Protein levels in four human colorectal cancer cell lines with stable TMOD2 overexpression or mock transfection (rows 1–333 of 3336)

Tropomodulin-2 (TMOD2) caps the slow-growing pointed end of actin filaments and so helps control cytoskeletal dynamics. Here it was stably overexpressed in two isogenic pairs of colorectal cancer lines: poorly metastatic KM12C and its highly metastatic derivative KM12SM, and SW480 from a primary tumour and SW620 from a lymph-node metastasis of the same patient. Each overexpressing line was compared with a mock-transfected control. Cells were kept in serum-free medium for 48 h before whole-cell lysis.

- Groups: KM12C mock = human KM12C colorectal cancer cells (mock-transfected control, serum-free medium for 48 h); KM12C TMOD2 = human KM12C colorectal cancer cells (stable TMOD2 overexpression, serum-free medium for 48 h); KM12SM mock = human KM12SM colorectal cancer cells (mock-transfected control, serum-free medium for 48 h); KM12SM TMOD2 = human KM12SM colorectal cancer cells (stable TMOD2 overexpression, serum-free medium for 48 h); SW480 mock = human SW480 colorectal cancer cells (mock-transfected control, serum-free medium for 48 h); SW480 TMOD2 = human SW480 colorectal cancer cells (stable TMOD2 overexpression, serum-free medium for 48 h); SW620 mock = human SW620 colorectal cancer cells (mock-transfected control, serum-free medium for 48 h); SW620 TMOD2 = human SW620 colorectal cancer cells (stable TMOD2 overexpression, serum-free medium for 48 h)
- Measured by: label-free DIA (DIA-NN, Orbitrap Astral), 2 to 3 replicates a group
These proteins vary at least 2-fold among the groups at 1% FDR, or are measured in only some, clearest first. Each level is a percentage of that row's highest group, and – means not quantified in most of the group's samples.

Gene name	Protein name	KM12C mock	KM12C TMOD2	KM12SM mock	KM12SM TMOD2	SW480 mock	SW480 TMOD2	SW620 mock	SW620 TMOD2
SERPINB5	Serpin B5	73	62	84	100	2	2	<1	<1
S100A4	Protein S100-A4	<1	1	2	<1	58	50	68	100
VIL1	Villin-1	3	2	11	6	<1	2	95	100
TGM2	Protein-glutamine gamma-glutamyltransferase 2	<1	–	–	–	100	95	<1	2
MGST1	Microsomal glutathione S-transferase 1	77	93	100	93	3	2	18	16
ALCAM	CD166 antigen	76	45	52	100	1	–	8	<1
DPP4	Dipeptidyl peptidase 4	83	100	72	83	<1	–	–	–
CTH	Cystathionine gamma-lyase	14	50	100	78	7	6	2	2
LGALS3BP	Galectin-3-binding protein	76	100	30	38	3	4	27	26
AHNAK	Neuroblast differentiation-associated protein AHNAK	11	11	8	4	87	100	40	44
ATP1B1	Sodium/potassium-transporting ATPase subunit beta-1	84	100	68	54	3	4	7	6
VIM	Vimentin	8	6	13	17	72	100	62	86
SLC2A1	Solute carrier family 2, facilitated glucose transporter member 1	12	15	4	4	100	76	23	24
DECR1	2,4-dienoyl-CoA reductase [(3E)-enoyl-CoA-producing], mitochondrial	34	29	58	100	5	6	16	18
TSPAN8	Tetraspanin-8	74	100	32	34	–	–	<1	–
KRT7	Keratin, type II cytoskeletal 7	6	12	97	100	2	–	10	2
CA2	Carbonic anhydrase 2	92	100	97	2	1	–	3	7
IPO7	Importin-7	12	12	8	7	100	89	89	94
S100A13	Protein S100-A13	1	2	62	41	100	99	65	96
ALDH1A3	Retinaldehyde dehydrogenase 3	43	100	46	12	70	74	4	15
TRIM29	Tripartite motif-containing protein 29	8	–	2	4	97	100	14	40
ETHE1	Persulfide dioxygenase ETHE1, mitochondrial	83	74	65	100	24	22	11	7
CD44	CD44 antigen	85	82	80	100	79	69	8	5
PDCD4	Programmed cell death protein 4	47	28	52	100	7	8	5	10
ANXA6	Annexin A6	4	2	–	–	79	100	9	4
ANXA1	Annexin A1	55	46	100	55	8	8	16	34
HSPB1	Heat shock protein beta-1	9	19	9	3	75	100	8	13
TMT1B	Thiol S-methyltransferase TMT1B	7	4	5	4	46	54	94	100
PPFIBP1	Liprin-beta-1	6	7	8	7	86	100	17	23
PYGB	Glycogen phosphorylase, brain form	99	100	74	99	13	11	16	18
PAPSS2	Bifunctional 3'-phosphoadenosine 5'-phosphosulfate synthase 2	89	100	97	93	–	4	3	1
ALDH3A1	Aldehyde dehydrogenase, dimeric NADP-preferring	45	67	79	100	2	3	–	<1
TPM1	Tropomyosin alpha-1 chain	43	52	82	100	4	4	28	19
LGALS1	Galectin-1	–	–	2	–	100	66	39	64
SLC12A2	Solute carrier family 12 member 2	86	66	92	100	8	8	23	18
CKMT1A	Creatine kinase U-type, mitochondrial	62	61	89	100	12	18	8	10
MVP	Major vault protein	96	100	44	52	5	–	48	39
F3	Tissue factor	62	48	100	60	2	4	–	–
PTGR1	Prostaglandin reductase 1	95	84	100	66	67	69	1	3
BDH2	Dehydrogenase/reductase SDR family member 6	100	87	96	65	6	5	4	8
HSPH1	Heat shock protein 105 kDa	13	14	16	10	100	94	75	46
LYZ	Lysozyme C	100	76	56	39	–	1	–	1
ALDOC	Fructose-bisphosphate aldolase C	99	99	66	100	8	9	6	10
ALDH1A1	Aldehyde dehydrogenase 1A1	100	98	87	62	5	–	–	–
CDH17	Cadherin-17	30	33	46	100	–	–	3	–
CD55	Complement decay-accelerating factor	91	100	97	20	13	10	5	–
ISG15	Ubiquitin-like protein ISG15	36	100	12	8	8	7	15	13
IFI35	Interferon-induced 35 kDa protein	50	100	56	36	30	28	6	9
AP1M2	AP-1 complex subunit mu-2	83	84	99	100	10	7	–	–
HMGCS2	Hydroxymethylglutaryl-CoA synthase, mitochondrial	37	89	50	100	3	–	–	–
GDF15	Growth/differentiation factor 15	19	25	100	92	4	5	5	9
AGR3	Anterior gradient protein 3	51	92	94	100	2	–	21	–
FSCN1	Fascin	22	36	66	12	90	100	77	57
EPS8	Epidermal growth factor receptor kinase substrate 8	90	92	100	80	10	9	56	47
ITGA3	Integrin alpha-3	9	8	5	4	76	100	19	14
TTC38	Tetratricopeptide repeat protein 38	82	77	82	100	4	–	9	6
TBC1D4	TBC1 domain family member 4	49	40	53	66	100	92	19	6
GSTP1	Glutathione S-transferase P	1	–	7	28	77	74	100	99
PTMS	Parathymosin	5	19	6	9	100	72	69	30
CPLX2	Complexin-2	–	–	–	–	33	100	2	3
A2ML1	Alpha-2-macroglobulin-like protein 1	51	38	65	100	3	–	8	6
PITRM1	Presequence protease, mitochondrial	89	82	70	100	14	19	21	24
NES	Nestin	–	3	–	–	36	41	79	100
TUBB2A	Tubulin beta-2A chain	10	7	15	8	100	66	4	5
TNS3	Tensin-3	10	9	7	8	13	8	100	68
WFS1	Wolframin	8	9	37	26	40	46	75	100
LCP1	Plastin-2	<1	<1	–	–	<1	–	100	76
ACSS1	Acetyl-coenzyme A synthetase 2-like, mitochondrial	100	88	58	80	30	38	6	–
RETSAT	All-trans-retinol 13,14-reductase	79	100	43	57	13	13	8	9
MSH6	DNA mismatch repair protein Msh6	21	23	15	14	86	100	63	68
IFRD1	Interferon-related developmental regulator 1	2	5	10	22	100	57	31	31
PLEC	Plectin	19	29	16	19	39	41	100	62
HPCAL1	Hippocalcin-like protein 1	9	11	16	17	78	100	74	100
ARG2	Arginase-2, mitochondrial	5	5	32	9	75	100	20	22
CTSC	Dipeptidyl peptidase 1	81	68	78	49	17	12	94	100
IL18	Interleukin-18	79	63	72	100	–	–	8	7
SULF2	Extracellular sulfatase Sulf-2	55	29	78	100	17	15	4	11
SLC1A5	Neutral amino acid transporter B(0)	16	19	20	19	100	98	43	60
MX1	Interferon-induced GTP-binding protein Mx1	10	100	–	3	1	1	–	–
AHR	Aryl hydrocarbon receptor	42	47	91	100	7	7	6	6
ATP2B1	Plasma membrane calcium-transporting ATPase 1	100	93	80	82	13	12	11	11
AKR7A3	Aldo-keto reductase family 7 member A3	50	56	100	73	2	–	4	7
ACSL4	Long-chain-fatty-acid--CoA ligase 4	16	17	65	100	26	30	12	14
SIAE	Sialate O-acetylesterase	100	88	71	72	–	–	5	–
ACSL1	Long-chain-fatty-acid--CoA ligase 1	100	99	79	75	50	40	10	19
EGFR	Epidermal growth factor receptor	42	32	76	77	100	84	7	7
CPVL	Probable serine carboxypeptidase CPVL	88	100	74	84	5	16	6	6
CYB5R2	NADH-cytochrome b5 reductase 2	68	100	49	61	9	6	–	–
MYO1D	Unconventional myosin-Id	42	33	42	57	100	93	18	14
S100A2	Protein S100-A2	4	1	–	–	100	71	5	6
APIP	Methylthioribulose-1-phosphate dehydratase	9	9	13	25	72	53	100	96
PALLD	Palladin	98	100	80	63	6	4	16	12
RHPN2	Rhophilin-2	100	93	62	59	9	9	10	4
PSMB9	Proteasome subunit beta type-9	26	57	86	100	54	60	12	40
LMCD1	LIM and cysteine-rich domains protein 1	–	3	–	–	10	14	74	100
YAP1	Transcriptional coactivator YAP1	15	25	8	14	99	100	90	62
OXR1	Oxidation resistance protein 1	9	7	9	10	100	91	16	29
ALDH3A2	Aldehyde dehydrogenase family 3 member A2	88	100	66	87	12	15	19	20
PM20D2	Xaa-Arg dipeptidase	15	21	11	15	88	85	100	91
CAT	Catalase	94	57	68	100	14	15	36	36
FOLR1	Folate receptor alpha	–	–	–	–	4	5	69	100
SQOR	Sulfide:quinone oxidoreductase, mitochondrial	51	45	85	90	12	11	62	100
SLC2A3	Solute carrier family 2, facilitated glucose transporter member 3	–	–	–	–	100	75	5	7
ARHGAP18	Rho GTPase-activating protein 18	71	75	94	95	10	11	100	85
STARD10	START domain-containing protein 10	49	31	36	50	6	12	100	87
NDRG1	Protein NDRG1	16	26	11	21	92	100	11	4
EML2	Echinoderm microtubule-associated protein-like 2	84	100	74	94	46	52	15	20
CDH1	Cadherin-1	75	60	72	100	15	12	34	13
TYMS	Thymidylate synthase	11	17	13	6	70	96	77	100
OAS1	2'-5'-oligoadenylate synthase 1	24	100	13	9	5	4	3	7
NMI	N-myc-interactor	75	100	67	51	38	32	6	13
NAMPT	Nicotinamide phosphoribosyltransferase	38	35	30	32	100	91	23	19
MCU	Calcium uniporter protein, mitochondrial	86	95	84	100	12	13	38	33
IDH2	Isocitrate dehydrogenase [NADP], mitochondrial	61	62	84	100	17	18	28	32
GGH	Gamma-glutamyl hydrolase	27	15	25	27	100	71	73	59
CRABP2	Cellular retinoic acid-binding protein 2	–	–	–	–	99	100	7	9
FDFT1	Squalene synthase	17	25	60	100	10	9	31	25
D2HGDH	D-2-hydroxyglutarate dehydrogenase, mitochondrial	100	81	46	67	10	16	14	13
NUCB1	Nucleobindin-1	90	100	64	61	15	15	12	18
CYP2S1	Cytochrome P450 2S1	92	100	96	82	13	18	27	28
IRF6	Interferon regulatory factor 6	100	91	92	81	11	14	12	4
CRYL1	Lambda-crystallin homolog	70	70	85	100	17	16	14	12
PHYH	Phytanoyl-CoA dioxygenase, peroxisomal	42	48	66	100	8	10	8	11
PIK3AP1	Phosphoinositide 3-kinase adapter protein 1	84	96	100	90	31	33	6	7
S100P	Protein S100-P	39	100	77	49	–	–	26	15
DSG2	Desmoglein-2	51	61	100	87	12	13	35	19
MAOB	Amine oxidase [flavin-containing] B	–	–	4	–	100	82	3	8
LACTB	Serine beta-lactamase-like protein LACTB, mitochondrial	99	81	70	100	11	14	10	10
EPS8L3	Epidermal growth factor receptor kinase substrate 8-like protein 3	8	12	14	–	9	10	86	100
UPP1	Uridine phosphorylase 1	11	13	14	12	100	63	45	26
MLEC	Malectin	72	68	78	100	16	17	18	17
ANXA3	Annexin A3	51	48	38	18	66	54	59	100
ALDH2	Aldehyde dehydrogenase, mitochondrial	67	40	78	100	19	23	47	38
CMBL	Carboxymethylenebutenolidase homolog	–	–	100	61	9	12	93	100
HSD17B4	Peroxisomal multifunctional enzyme type 2	78	76	79	100	18	18	18	17
PLBD1	Phospholipase B-like 1	47	49	82	100	5	7	13	16
SPON1	Spondin-1	100	31	31	75	4	22	–	2
LYN	Tyrosine-protein kinase Lyn	73	93	100	92	16	20	21	26
MVD	Diphosphomevalonate decarboxylase	44	41	58	100	16	16	11	15
ACBD5	Acyl-CoA-binding domain-containing protein 5	82	97	100	79	11	11	32	29
RIPK2	Receptor-interacting serine/threonine-protein kinase 2	88	66	100	89	2	56	95	58
OAS3	2'-5'-oligoadenylate synthase 3	35	100	31	34	9	8	18	22
DHRS2	Dehydrogenase/reductase SDR family member 2, mitochondrial	5	6	6	6	100	31	6	2
EFNB1	Ephrin-B1	21	18	33	32	97	100	9	22
SELENBP1	Methanethiol oxidase	15	23	100	43	19	3	17	8
PDLIM4	PDZ and LIM domain protein 4	–	–	–	–	100	81	4	11
IDH1	Isocitrate dehydrogenase [NADP] cytoplasmic	100	89	73	93	34	43	22	23
CKAP4	Cytoskeleton-associated protein 4	100	75	66	81	21	24	28	26
BAIAP2	BAR/IMD domain-containing adapter protein 2	10	11	5	15	68	52	94	100
ME2	NAD-dependent malic enzyme, mitochondrial	11	25	93	100	41	46	55	54
CPPED1	Serine/threonine-protein phosphatase CPPED1	7	11	17	10	64	60	87	100
PPP1R2	Protein phosphatase inhibitor 2	10	23	17	17	100	77	44	29
OXCT1	Succinyl-CoA:3-ketoacid coenzyme A transferase 1, mitochondrial	100	49	55	74	18	17	43	53
RBP1	Retinol-binding protein 1	–	–	–	–	66	100	13	21
ALDH4A1	Delta-1-pyrroline-5-carboxylate dehydrogenase, mitochondrial	67	47	84	100	41	52	16	17
PFKFB2	6-phosphofructo-2-kinase/fructose-2,6-bisphosphatase 2	79	100	55	43	31	29	20	16
TUBB3	Tubulin beta-3 chain	18	7	8	10	91	100	57	77
PCLAF	PCNA-associated factor	22	32	8	8	84	83	94	100
NUCKS1	Nuclear ubiquitous casein and cyclin-dependent kinase substrate 1	44	34	41	9	53	100	30	18
ATP1A1	Sodium/potassium-transporting ATPase subunit alpha-1	86	100	60	50	43	38	22	23
MARCKS	Myristoylated alanine-rich C-kinase substrate	44	40	50	45	28	9	100	26
APOE	Apolipoprotein E	47	100	100	–	46	38	4	2
GPC1	Glypican-1	5	–	–	10	86	100	13	18
BCAM	Basal cell adhesion molecule	33	33	–	5	65	100	11	15
PPL	Periplakin	18	19	16	15	79	90	68	100
ANXA2	Annexin A2	40	28	33	21	94	100	40	40
LPCAT2	Lysophosphatidylcholine acyltransferase 2	–	–	–	–	65	100	5	6
GDA	Guanine deaminase	23	27	100	50	11	10	14	13
SYP	Synaptophysin	–	–	–	–	29	100	–	2
ATP1B3	Sodium/potassium-transporting ATPase subunit beta-3	47	48	20	17	100	79	37	41
PODXL	Podocalyxin	43	59	70	84	100	94	12	15
DBN1	Drebrin	57	37	–	9	84	86	100	89
PYCARD	Apoptosis-associated speck-like protein containing a CARD	2	8	7	19	82	100	5	9
LRATD2	Protein LRATD2	77	74	84	100	25	26	17	12
ADD3	Gamma-adducin	100	86	71	83	17	21	24	22
ASNS	Asparagine synthetase [glutamine-hydrolyzing]	24	22	26	36	100	87	24	19
COTL1	Coactosin-like protein	29	22	47	32	96	100	19	20
BLVRB	Flavin reductase (NADPH)	100	57	53	76	91	83	12	15
NIT2	Omega-amidase NIT2	93	83	91	100	23	18	39	43
ICAM1	Intercellular adhesion molecule 1	24	23	33	43	100	84	8	12
ITGB4	Integrin beta-4	91	100	69	20	49	49	43	89
IGF2BP3	Insulin-like growth factor 2 mRNA-binding protein 3	39	45	24	8	100	99	90	82
MCM4	DNA replication licensing factor MCM4	33	31	23	44	93	100	48	55
PKLR	Pyruvate kinase PKLR	99	100	77	56	14	22	23	16
SAPCD2	Suppressor APC domain-containing protein 2	23	24	20	2	100	79	71	95
MYH14	Myosin-14	100	96	33	39	11	9	9	35
GPT2	Alanine aminotransferase 2	55	51	100	94	16	20	72	83
BPNT1	3'(2'),5'-bisphosphate nucleotidase 1	89	96	100	94	24	22	39	45
DPYSL2	Dihydropyrimidinase-related protein 2	52	38	82	100	21	25	31	36
DECR2	Peroxisomal 2,4-dienoyl-CoA reductase [(3E)-enoyl-CoA-producing]	100	70	76	77	8	9	11	10
ST3GAL4	CMP-N-acetylneuraminate-beta-galactosamide-alpha-2,3-sialyltransferase 4	82	100	46	24	6	6	5	8
NFIB	Nuclear factor 1 B-type	78	75	91	100	28	38	–	6
CTSD	Cathepsin D	100	72	44	42	29	21	22	29
PALS2	Protein PALS2	23	22	16	26	100	91	57	42
PLS3	Plastin-3	22	27	40	45	25	26	100	75
NCAM1	Neural cell adhesion molecule 1	–	5	3	2	97	100	17	7
ADD1	Alpha-adducin	100	86	70	76	20	26	29	31
OCIAD2	OCIA domain-containing protein 2	85	66	33	38	24	17	100	83
SLC43A3	Equilibrative nucleobase transporter 1	–	–	–	–	5	3	54	100
NPC2	NPC intracellular cholesterol transporter 2	29	37	33	34	94	100	19	14
PFKP	ATP-dependent 6-phosphofructokinase, platelet type	96	100	89	79	22	24	42	48
PTPRF	Receptor-type tyrosine-protein phosphatase F	62	44	100	77	15	19	18	22
MCM6	DNA replication licensing factor MCM6	32	31	23	43	92	100	49	55
BZW1	eIF5-mimic protein 2	22	27	40	40	99	100	48	50
MPZL2	Myelin protein zero-like protein 2	9	6	12	6	94	100	8	8
PFN2	Profilin-2	22	20	12	12	61	100	55	39
ITPR3	Inositol 1,4,5-trisphosphate-gated calcium channel ITPR3	20	16	14	13	98	94	100	96
ME1	NADP-dependent malic enzyme	49	54	100	84	36	42	20	23
MCM7	DNA replication licensing factor MCM7	32	30	24	45	100	99	47	56
POF1B	Protein POF1B	67	65	58	100	10	–	42	32
SPTBN2	Spectrin beta chain, non-erythrocytic 2	18	17	19	17	42	49	94	100
PAK1	Serine/threonine-protein kinase PAK 1	100	62	83	90	16	16	92	79
RBM47	RNA-binding protein 47	93	100	68	49	5	4	37	26
NCAPD2	Condensin complex subunit 1	20	23	40	29	100	98	52	68
DDX27	Probable ATP-dependent RNA helicase DDX27	33	42	31	18	100	100	71	78
DUSP4	Dual specificity protein phosphatase 4	33	14	100	32	–	–	4	9
TMEM238	Transmembrane protein 238	97	100	63	67	14	15	8	7
CD82	CD82 antigen	–	6	–	11	100	100	36	56
CARMIL1	F-actin-uncapping protein LRRC16A	81	84	100	80	20	18	39	28
CLDN3	Claudin-3	70	52	100	93	12	16	10	6
MSH2	DNA mismatch repair protein Msh2	26	30	20	20	87	100	72	77
PDIA6	Protein disulfide-isomerase A6	100	98	71	72	66	85	31	25
PHGDH	D-3-phosphoglycerate dehydrogenase	93	79	69	100	32	40	27	28
CTSZ	Cathepsin Z	40	33	23	16	100	92	68	61
EPHA2	Ephrin type-A receptor 2	63	82	65	20	60	58	100	99
MUC13	Mucin-13	93	100	33	25	–	–	6	–
CFDP1	Craniofacial development protein 1	22	19	30	51	29	35	100	89
FAM162A	Protein FAM162A	100	86	87	84	22	21	30	29
RCN1	Reticulocalbin-1	26	41	22	21	100	85	60	47
RNPEP	Aminopeptidase B	91	99	100	80	29	33	27	29
SUB1	Activated RNA polymerase II transcriptional coactivator p15	76	57	24	24	43	49	99	100
ALDH1L2	Mitochondrial 10-formyltetrahydrofolate dehydrogenase	54	78	21	100	14	20	12	10
ANXA11	Annexin A11	100	76	59	58	23	22	48	56
APOBEC3B	DNA dC->dU-editing enzyme APOBEC-3B	5	11	21	10	93	100	28	23
AGK	Acylglycerol kinase, mitochondrial	28	23	17	25	60	51	94	100
COQ9	Ubiquinone biosynthesis protein COQ9, mitochondrial	68	84	74	100	18	18	54	53
LASP1	LIM and SH3 domain protein 1	38	41	36	22	87	100	45	54
CD109	CD109 antigen	69	47	88	100	20	18	22	20
MYO1E	Unconventional myosin-Ie	75	100	88	87	21	19	45	50
ECHS1	Enoyl-CoA hydratase, mitochondrial	80	62	75	100	12	15	44	40
SCRN1	Secernin-1	26	18	20	25	88	100	54	51
ATL3	Atlastin-3	88	100	65	54	75	96	30	11
GNE	Bifunctional UDP-N-acetylglucosamine 2-epimerase/N-acetylmannosamine kinase	60	48	100	59	22	22	7	6
QNG1	Queuosine 5'-phosphate N-glycosylase/hydrolase	20	21	28	16	100	89	89	98
SORBS1	Sorbin and SH3 domain-containing protein 1	10	14	9	8	100	93	8	4
CYBRD1	Plasma membrane ascorbate-dependent reductase CYBRD1	–	–	–	40	94	100	8	11
GMDS	GDP-mannose 4,6 dehydratase	42	40	45	39	23	23	98	100
KIAA1217	Sickle tail protein homolog	99	90	68	100	29	33	23	23
SH3PXD2B	SH3 and PX domain-containing protein 2B	75	69	94	100	13	11	26	16
SUMF2	Inactive C-alpha-formylglycine-generating enzyme 2	45	69	15	10	100	87	100	78
TST	Thiosulfate sulfurtransferase	100	69	65	88	23	25	57	49
IFITM3	Interferon-induced transmembrane protein 3	7	58	13	12	53	100	19	28
MCM2	DNA replication licensing factor MCM2	34	34	24	45	95	100	47	57
PPA2	Inorganic pyrophosphatase 2, mitochondrial	100	85	77	71	31	26	32	38
STXBP1	Syntaxin-binding protein 1	39	34	14	16	96	100	26	32
ADAM9	Disintegrin and metalloproteinase domain-containing protein 9	66	71	100	81	30	21	18	19
SUCLA2	Succinate--CoA ligase [ADP-forming] subunit beta, mitochondrial	86	71	75	100	26	25	52	30
ACO2	Aconitate hydratase, mitochondrial	100	82	63	68	27	27	36	33
GLG1	Golgi apparatus protein 1	66	61	85	100	21	25	89	66
LAP3	Cytosol aminopeptidase	83	100	57	51	30	26	45	47
TPT1	Translationally-controlled tumor protein	45	72	35	23	100	94	74	50
PRCP	Lysosomal Pro-X carboxypeptidase	22	20	12	25	39	40	100	91
TRIP13	Pachytene checkpoint protein 2 homolog	44	15	44	33	100	100	72	74
OTULINL	Inactive ubiquitin thioesterase OTULINL	40	29	86	100	–	8	–	–
GOLGA3	Golgin subfamily A member 3	100	95	71	74	23	21	34	30
PDS5B	Sister chromatid cohesion protein PDS5 homolog B	17	27	73	81	97	100	79	63
XPNPEP1	Xaa-Pro aminopeptidase 1	75	75	100	93	20	21	39	29
DCXR	L-xylulose reductase	99	74	25	21	67	75	82	100
C3	Complement C3	30	74	100	66	48	29	35	21
TRIM2	Tripartite motif-containing protein 2	52	41	90	100	65	62	14	17
PRMT3	Protein arginine N-methyltransferase 3	40	37	13	17	100	78	89	79
PKM	Pyruvate kinase PKM	100	77	58	63	30	29	31	30
CMIP	C-Maf-inducing protein	17	20	22	25	11	17	87	100
RRBP1	Ribosome-binding protein 1	100	94	85	67	32	34	28	28
GYS1	Glycogen [starch] synthase, muscle	100	95	73	72	40	56	26	18
ASL	Argininosuccinate lyase	84	100	76	68	41	44	27	20
LY75	Lymphocyte antigen 75	100	84	47	50	14	–	9	8
SQLE	Squalene monooxygenase	16	22	36	100	23	28	9	13
PC	Pyruvate carboxylase, mitochondrial	32	30	18	21	100	96	69	85
ARMCX3	Armadillo repeat-containing X-linked protein 3	6	–	–	–	100	97	76	83
ST14	Suppressor of tumorigenicity 14 protein	100	95	94	91	50	48	24	14
ZDHHC7	Palmitoyltransferase ZDHHC7	74	88	100	69	10	18	6	12
AGMAT	Guanidino acid hydrolase, mitochondrial	59	100	50	68	18	17	68	65
SPINT1	Kunitz-type protease inhibitor 1	100	78	96	62	32	23	25	19
EPB41L1	Band 4.1-like protein 1	83	100	92	76	57	61	21	24
CBFB	Core-binding factor subunit beta	22	23	36	35	43	47	92	100
DHX36	ATP-dependent DNA/RNA helicase DHX36	20	21	22	21	86	100	62	64
TBC1D1	TBC1 domain family member 1	68	79	100	55	32	20	–	6
JPT1	Jupiter microtubule associated homolog 1	27	31	19	11	60	53	100	62
LDLR	Low-density lipoprotein receptor	85	66	100	81	48	45	14	16
GCHFR	GTP cyclohydrolase 1 feedback regulatory protein	8	9	9	–	12	8	87	100
AK1	Adenylate kinase isoenzyme 1	100	71	42	22	55	45	55	50
BCL9L	B-cell CLL/lymphoma 9-like protein	11	14	23	21	100	90	72	87
PALD1	Paladin	17	17	22	32	29	46	99	100
PLCB3	1-phosphatidylinositol 4,5-bisphosphate phosphodiesterase beta-3	98	78	71	100	31	34	20	20
UBA2	SUMO-activating enzyme subunit 2	30	29	26	35	100	89	71	72
STAT1	Signal transducer and activator of transcription 1-alpha/beta	50	100	23	19	51	52	41	38
PDLIM1	PDZ and LIM domain protein 1	38	77	49	51	62	100	24	11
PLPP2	Phospholipid phosphatase 2	80	93	100	74	35	32	12	14
TMEM33	Transmembrane protein 33	78	95	49	27	38	35	100	86
APOBEC3F	DNA dC->dU-editing enzyme APOBEC-3F	–	8	19	–	73	100	22	31
GPRC5A	Retinoic acid-induced protein 3	100	73	58	63	31	24	23	21
MIPEP	Mitochondrial intermediate peptidase	58	61	77	100	22	21	31	21
MYL12B/MYL12A	Myosin regulatory light chain 12B	45	74	50	24	89	94	100	75
USP11	Ubiquitin carboxyl-terminal hydrolase 11	27	16	22	30	96	100	52	54
MYL9	Myosin regulatory light polypeptide 9	39	76	48	23	85	100	96	79
RASA1	Ras GTPase-activating protein 1	92	100	77	42	17	22	30	38
FLNA	Filamin-A	49	30	41	32	100	98	54	80
TMOD2	Tropomodulin-2	12	11	11	19	11	100	6	14
CD63	CD63 antigen	21	21	17	15	47	55	100	79
CALB2	Calretinin	69	43	100	10	9	28	15	67
TNKS1BP1	182 kDa tankyrase-1-binding protein	23	31	20	30	80	100	87	75
AAMP	Angio-associated migratory cell protein	37	37	25	17	83	100	57	46
LLGL2	LLGL scribble cell polarity complex component 2	100	81	88	82	30	25	35	41
MAK16	Protein MAK16 homolog	87	80	100	97	7	34	65	49
POR	NADPH--cytochrome P450 reductase	59	63	95	82	98	100	33	28
HSP90B1	Endoplasmin	100	93	77	78	32	30	48	42
MCM5	DNA replication licensing factor MCM5	39	38	26	49	93	100	54	57
SLC17A5	Sialin	82	82	96	100	24	26	17	18
EPHX1	Epoxide hydrolase 1	83	84	100	54	81	90	29	31
PPP1R18	Phostensin	15	12	9	12	100	88	81	89
VWA8	von Willebrand factor A domain-containing protein 8	81	68	57	100	20	24	27	21
CHID1	Chitinase domain-containing protein 1	47	38	17	34	28	33	100	85
SLFN5	Schlafen family member 5	22	24	9	16	100	63	16	10
EFNB2	Ephrin-B2	47	38	21	55	10	6	100	74
UGDH	UDP-glucose 6-dehydrogenase	76	100	72	46	29	29	49	33
SEPTIN6	Septin-6	30	19	19	31	67	100	75	71
TK2	Thymidine kinase 2, mitochondrial	31	26	43	43	12	18	73	100
MUC5AC	Mucin-5AC	100	35	14	7	8	–	–	–
ECH1	Delta(3,5)-Delta(2,4)-dienoyl-CoA isomerase, mitochondrial	100	95	74	89	26	30	29	33
NAPG	Gamma-soluble NSF attachment protein	23	20	17	16	100	98	32	38
NT5DC1	5'-nucleotidase domain-containing protein 1	76	92	96	100	18	18	39	34
GALNT1	Polypeptide N-acetylgalactosaminyltransferase 1	79	77	100	91	11	19	27	19

Most of the contrast separates the two cell-line families, not TMOD2 status. Vimentin, S100A4 and AHNAK are far higher in SW480 and SW620, in keeping with their more mesenchymal character, while DPP4, TSPAN8 and PAPSS2 are largely confined to the KM12 lines. Stable transfectants can drift as clones, so some large differences within a pair, such as carbonic anhydrase 2 in KM12SM, may reflect clonal variation and not TMOD2 itself. The replicates are repeated mass-spectrometry runs of each sample, not independent cultures, so the spread within a group reflects measurement precision rather than biological variation.